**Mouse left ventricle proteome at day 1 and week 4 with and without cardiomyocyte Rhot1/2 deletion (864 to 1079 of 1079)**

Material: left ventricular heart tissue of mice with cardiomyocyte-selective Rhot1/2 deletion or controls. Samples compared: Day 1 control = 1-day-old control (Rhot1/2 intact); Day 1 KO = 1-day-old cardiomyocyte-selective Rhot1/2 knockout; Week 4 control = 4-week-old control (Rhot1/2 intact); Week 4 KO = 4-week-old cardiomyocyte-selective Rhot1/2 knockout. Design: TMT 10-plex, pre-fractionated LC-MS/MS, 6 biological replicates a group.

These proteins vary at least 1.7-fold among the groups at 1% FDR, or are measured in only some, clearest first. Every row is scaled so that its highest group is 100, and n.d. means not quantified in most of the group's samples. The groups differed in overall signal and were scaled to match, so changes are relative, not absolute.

gene	protein_name	Day 1 control	Day 1 KO	Week 4 control	Week 4 KO
Pdk2	[Pyruvate dehydrogenase (acetyl-transferring)] kinase isozyme 2, mitochondrial	47	46	100	96
Pptc7	Protein phosphatase PTC7 homolog	51	55	99	100
Ywhaz	14-3-3 protein zeta/delta	100	96	57	60
Ranbp3	Ran-binding protein 3	98	100	46	55
Tnpo2	Transportin-2	94	100	53	56
Pfkp	ATP-dependent 6-phosphofructokinase, platelet type	100	99	54	61
Serhl	Serine hydrolase-like protein	57	54	99	100
Polr2h	DNA-directed RNA polymerases I, II, and III subunit RPABC3	100	98	54	60
Mrps10	Small ribosomal subunit protein uS10m	56	62	59	100
Gstm7	Glutathione S-transferase Mu 7	42	41	100	75
Ezr	Ezrin	100	89	54	53
Snx1	Sorting nexin-1	94	100	53	57
Gng2	Guanine nucleotide-binding protein G(I)/G(S)/G(O) subunit gamma-2	100	93	52	50
Fsip2	Fibrous sheath-interacting protein 2	47	43	100	84
Cbx1	Chromobox protein homolog 1	100	94	58	57
Mvp	Major vault protein	57	57	87	100
Atp5f1e	ATP synthase F(1) complex subunit epsilon, mitochondrial	30	29	98	100
Ube2i	SUMO-conjugating enzyme UBC9	100	99	55	54
Tmlhe	Trimethyllysine dioxygenase, mitochondrial	54	48	100	89
Lamb2	Laminin subunit beta-2	56	54	100	88
Smyd2	N-lysine methyltransferase SMYD2	100	97	52	60
Frmd5	FERM domain-containing protein 5	35	34	100	87
Umps	Uridine 5'-monophosphate synthase	100	98	46	42
Ldhb	L-lactate dehydrogenase B chain	58	57	100	99
Cmc1	COX assembly mitochondrial protein homolog	53	56	84	100
Larp1	La-related protein 1	44	46	100	97
Clns1a	Methylosome subunit pICln	100	60	35	34
Arl6ip5	PRA1 family protein 3	57	57	100	96
Rpl18a	Large ribosomal subunit protein eL20	53	55	98	100
Ubap2	Ubiquitin-associated protein 2	97	100	53	52
Impdh2	Inosine-5'-monophosphate dehydrogenase 2	100	97	55	60
Myl6	Myosin light polypeptide 6	96	100	63	57
Pgrmc1	Membrane-associated progesterone receptor component 1	91	100	48	49
Srsf2	Serine/arginine-rich splicing factor 2	99	100	58	59
Gypc	Glycophorin-C	100	95	67	57
Lmnb1	Lamin-B1	100	93	55	52
Ppm1e	Protein phosphatase 1E	100	94	54	60
Rpl34	Large ribosomal subunit protein eL34	97	100	57	63
Dhx9	ATP-dependent RNA helicase A	99	100	56	56
Lars1	Leucine--tRNA ligase, cytoplasmic	74	100	55	61
Pds5b	Sister chromatid cohesion protein PDS5 homolog B	56	59	61	100
Mcur1	Mitochondrial calcium uniporter regulator 1	58	55	100	95
Myg1	MYG1 exonuclease	100	97	59	55
Ran	GTP-binding nuclear protein Ran	94	100	54	56
Mylk	Myosin light chain kinase, smooth muscle	46	45	96	100
mt-Nd2	NADH-ubiquinone oxidoreductase chain 2	44	45	100	56
Luc7l3	Luc7-like protein 3	100	96	56	54
Nans	N-acetylneuraminate-9-phosphate synthase	97	100	52	56
Dnaja1	DnaJ homolog subfamily A member 1	100	97	51	54
Actg1	Actin, cytoplasmic 2	97	100	60	57
Ccdc8	Coiled-coil domain-containing protein 8 homolog	100	93	32	30
Ndufs7	NADH dehydrogenase [ubiquinone] iron-sulfur protein 7, mitochondrial	47	44	100	66
Wbp2	WW domain-binding protein 2	100	95	57	65
Nit1	Deaminated glutathione amidase	51	54	100	99
Lum	Lumican	53	59	92	100
Acsl3	Fatty acid CoA ligase Acsl3	100	85	43	49
Htatsf1	17S U2 SnRNP complex component HTATSF1	100	89	52	49
Palm	Paralemmin-1	49	45	86	100
Nol3	Nucleolar protein 3	46	51	100	97
Sh3kbp1	SH3 domain-containing kinase-binding protein 1	60	56	99	100
Casp7	Caspase-7	100	100	50	53
Ppp1r8	Nuclear inhibitor of protein phosphatase 1	90	100	36	39
Cnn2	Calponin-2	100	98	59	57
Abcb10	ATP-binding cassette sub-family B member 10, mitochondrial	44	51	82	100
Rpl28	Large ribosomal subunit protein eL28	98	100	56	60
Smarcc2	SWI/SNF complex subunit SMARCC2	100	93	51	53
Frem1	FRAS1-related extracellular matrix protein 1	53	49	100	92
Pcbp2	Poly(rC)-binding protein 2	100	98	63	57
Ubr2	E3 ubiquitin-protein ligase UBR2	100	45	26	29
Stk39	STE20/SPS1-related proline-alanine-rich protein kinase	100	83	45	50
Gga2	ADP-ribosylation factor-binding protein GGA2	97	100	56	45
Myo9b/Spef2	Unconventional myosin-IXb	44	44	89	100
Rfc1	Replication factor C subunit 1	100	87	45	52
Vim	Vimentin	96	100	56	58
Puf60	Poly(U)-binding-splicing factor PUF60	100	96	49	49
Apoc3	Apolipoprotein C-III	55	61	100	90
Ruvbl2	RuvB-like 2	100	98	48	51
Trim63	E3 ubiquitin-protein ligase TRIM63	100	98	50	43
Ccar2	Cell cycle and apoptosis regulator protein 2	100	97	50	50
Rbmxl1	RNA binding motif protein, X-linked-like-1	97	100	47	47
Tfeb	Transcription factor EB	100	87	57	57
Capza2	F-actin-capping protein subunit alpha-2	54	54	100	98
Slc4a1	Band 3 anion transport protein	47	45	100	89
Kcnj11	ATP-sensitive inward rectifier potassium channel 11	57	55	100	91
Lgmn	Legumain	90	100	56	62
Akap9	A-kinase anchor protein 9	100	86	38	43
Btf3l4	Transcription factor BTF3 homolog 4	100	99	54	58
Mrps14	Small ribosomal subunit protein uS14m	55	53	61	100
Mtr	Methionine synthase	93	100	32	37
Hnrnpd	Heterogeneous nuclear ribonucleoprotein D0	100	94	61	56
Mrps30	Large ribosomal subunit protein mL65	63	55	100	79
Tmem41b	Transmembrane protein 41B	48	60	100	93
Poglut2	Protein O-glucosyltransferase 2	96	100	56	62
Ubtf	Nucleolar transcription factor 1	100	100	57	59
Cux1	Protein CASP	39	41	83	100
Ddx46	Probable ATP-dependent RNA helicase DDX46	100	93	50	51
Nt5c3b	7-methylguanosine phosphate-specific 5'-nucleotidase	100	95	63	56
Ddx3y	ATP-dependent RNA helicase DDX3Y	92	100	56	54
Fadd	FAS-associated death domain protein	47	54	96	100
Szrd1	SUZ RNA-binding domain-containing	100	96	56	57
Tpm2	Tropomyosin beta chain	48	52	100	88
Eif4ebp1	Eukaryotic translation initiation factor 4E-binding protein 1	94	100	57	56
Rexo2	Oligoribonuclease, mitochondrial	56	59	82	100
Ndrg1	Protein NDRG1	100	100	62	57
Slc16a1	Monocarboxylate transporter 1	57	59	100	81
Tgm2	Protein-glutamine gamma-glutamyltransferase 2	92	100	57	63
Fstl1	Follistatin-related protein 1	100	94	48	51
Ros1	Proto-oncogene tyrosine-protein kinase ROS	100	94	38	40
Rps24	Small ribosomal subunit protein eS24	93	100	55	58
Bpgm	Bisphosphoglycerate mutase	48	49	100	82
Pdxdc1	Pyridoxal-dependent decarboxylase domain-containing protein 1	90	100	51	50
Ndufaf1	Complex I intermediate-associated protein 30, mitochondrial	55	60	80	100
Mat2a	S-adenosylmethionine synthase isoform type-2	100	100	55	58
Fto	Alpha-ketoglutarate-dependent dioxygenase FTO	100	96	48	48
Map2k3	Dual specificity mitogen-activated protein kinase kinase 3	55	52	100	92
Smchd1	Structural maintenance of chromosomes flexible hinge domain-containing protein 1	100	97	50	58
Ik	Protein Red	100	98	57	55
Stt3b	Dolichyl-diphosphooligosaccharide--protein glycosyltransferase subunit STT3B	91	100	55	66
H3c2	Histone H3.2	97	100	62	54
Bcap29	B-cell receptor-associated protein 29	49	48	100	89
Sumo1	Small ubiquitin-related modifier 1	100	90	57	57
Rap1b	Ras-related protein Rap-1b	30	31	98	100
Hnrnph1	Heterogeneous nuclear ribonucleoprotein H	100	93	58	55
Cavin3	Caveolae-associated protein 3	61	57	100	100
Myl7	Myosin regulatory light chain 2, atrial isoform	84	100	20	20
Arpc5	Actin-related protein 2/3 complex subunit 5	99	100	50	52
Vasp	Vasodilator-stimulated phosphoprotein	95	100	51	52
Myh3	Myosin-3	48	100	24	16
Cpsf7	Cleavage and polyadenylation specificity factor subunit 7	100	94	61	56
Mfap4	Microfibril-associated glycoprotein 4	46	50	77	100
Gap43	Neuromodulin	96	100	34	35
Nppa	Natriuretic peptides A	100	81	19	34
Srsf3	Serine/arginine-rich splicing factor 3	100	83	51	53
Trip12	E3 ubiquitin-protein ligase TRIP12	41	39	100	85
Apoe	Apolipoprotein E	53	50	100	88
Col14a1	Collagen alpha-1(XIV) chain	93	100	51	64
Rhog	Rho-related GTP-binding protein RhoG	54	58	100	95
Dcn	Decorin	54	54	89	100
Txndc5	Thioredoxin domain-containing protein 5	94	100	47	54
Mrps34	Small ribosomal subunit protein mS34	53	57	61	100
Dock7	Dedicator of cytokinesis protein 7	94	100	65	53
Scoc	Short coiled-coil protein	39	40	100	96
Mcm7	DNA replication licensing factor MCM7	100	99	35	38
Gtf2f1	General transcription factor IIF subunit 1	98	100	53	54
Rcc2	Protein RCC2	95	100	44	47
Ca2	Carbonic anhydrase 2	47	50	100	86
Ppfibp1	Liprin-beta-1	97	100	54	68
Gtf2i	General transcription factor II-I	100	94	45	44
Cnpy4	Protein canopy homolog 4	96	100	57	60
Podxl	Podocalyxin	56	66	100	95
Mcat	Malonyl-CoA-acyl carrier protein transacylase, mitochondrial	51	46	87	100
Arf4	ADP-ribosylation factor 4	96	100	53	56
Ddx3x/D1Pas1	ATP-dependent RNA helicase DDX3X	98	100	47	52
Tagln	Transgelin	46	46	100	78
Itga5	Integrin alpha-5	100	99	55	53
Fdx1	Adrenodoxin, mitochondrial	53	49	100	97
Rbm39	RNA-binding protein 39	100	98	62	57
Cep290	Centrosomal protein of 290 kDa	50	47	100	87
Afap1l1	Actin filament-associated protein 1-like 1	100	95	64	57
Ddx10/Utp11	Probable ATP-dependent RNA helicase DDX10	55	56	100	99
Pkia	cAMP-dependent protein kinase inhibitor alpha	64	55	100	84
Smim8	Small integral membrane protein 8	51	55	95	100
Mrpl58	Large ribosomal subunit protein mL62	69	57	100	70
Stfa1	Stefin-1	92	100	46	41
P01864	Ig gamma-2A chain C region secreted form	89	100	49	47
Gga1	ADP-ribosylation factor-binding protein GGA1	96	100	53	56
H1-3	Histone H1.3	100	98	56	59
Apcs	Serum amyloid P-component	94	100	52	47
Dysf	Dysferlin	48	48	92	100
Higd2a	HIG1 domain family member 2A	62	53	100	92
Tp53rkb	EKC/KEOPS complex subunit Tp53rkb	30	29	100	81
Asl	Argininosuccinate lyase	100	98	56	69
Prrc2a	Protein PRRC2A	87	100	56	54
Cpsf2	Cleavage and polyadenylation specificity factor subunit 2	98	100	48	56
Jpt2	Jupiter microtubule associated homolog 2	93	100	37	41
Naa35	N-alpha-acetyltransferase 35, NatC auxiliary subunit	100	90	39	43
Rpl23a	Large ribosomal subunit protein uL23	93	100	57	61
Mrpl17	Large ribosomal subunit protein bL17m	70	57	100	82
Dsc2	Desmocollin-2	52	54	91	100
Nedd4	E3 ubiquitin-protein ligase NEDD4	100	100	60	57
Iqca1l	IQ and AAA domain-containing protein 1-like	100	23	52	38
Dap	Death-associated protein 1	91	100	59	57
Tdo2	Tryptophan 2,3-dioxygenase	39	36	100	93
Rbm25	RNA-binding protein 25	95	100	58	58
Cpsf3	Cleavage and polyadenylation specificity factor subunit 3	100	88	64	57
Mpv17	Mitochondrial inner membrane protein Mpv17	49	50	100	86
Aida	Axin interactor, dorsalization-associated protein	48	48	100	89
Eif4ebp2	Eukaryotic translation initiation factor 4E-binding protein 2	100	94	54	51
Cdk1	Cyclin-dependent kinase 1	100	98	47	54
Sh3bgrl	Adapter Sh3bgrl	100	99	58	63
Ankrd1	Ankyrin repeat domain-containing protein 1	71	100	51	80
Rras2	Ras-related protein R-Ras2	58	58	100	64
Myo10	Unconventional myosin-X	52	49	100	92
Sync	Syncoilin	54	47	100	94
Rrm1	Ribonucleoside-diphosphate reductase large subunit	100	96	51	53
Mrps18b	Small ribosomal subunit protein mS40	54	62	83	100
Dhdh	Trans-1,2-dihydrobenzene-1,2-diol dehydrogenase	43	42	60	100
Mthfd1l	Monofunctional C1-tetrahydrofolate synthase, mitochondrial	84	100	43	58
S100a9	Protein S100-A9	96	100	59	56
M6pr	Cation-dependent mannose-6-phosphate receptor	100	99	57	57
Naprt	Nicotinate phosphoribosyltransferase	100	99	53	56
Tomm34	Mitochondrial import receptor subunit TOM34	99	100	53	65
Eftud2	116 kDa U5 small nuclear ribonucleoprotein component	100	98	48	45
Zyx	Zyxin	94	100	62	57
Kpna2	Importin subunit alpha-1	100	84	44	40
Srpk2	SRSF protein kinase 2	99	100	58	60
Myl1	Myosin light chain 1/3, skeletal muscle isoform	54	47	100	92
Emilin1	EMILIN-1	55	69	94	100
Vps37b	Vacuolar protein sorting-associated protein 37B	100	89	62	55
Snca	Alpha-synuclein	57	57	99	100
Hmgb2	High mobility group protein B2	100	86	74	56
Ttr	Transthyretin	49	55	100	76
Ppm1g	Protein phosphatase 1G	100	99	46	48
Uba2	SUMO-activating enzyme subunit 2	100	83	55	75
Hba	Hemoglobin subunit alpha	55	59	100	82
Pura	Transcriptional activator protein Pur-alpha	79	100	65	56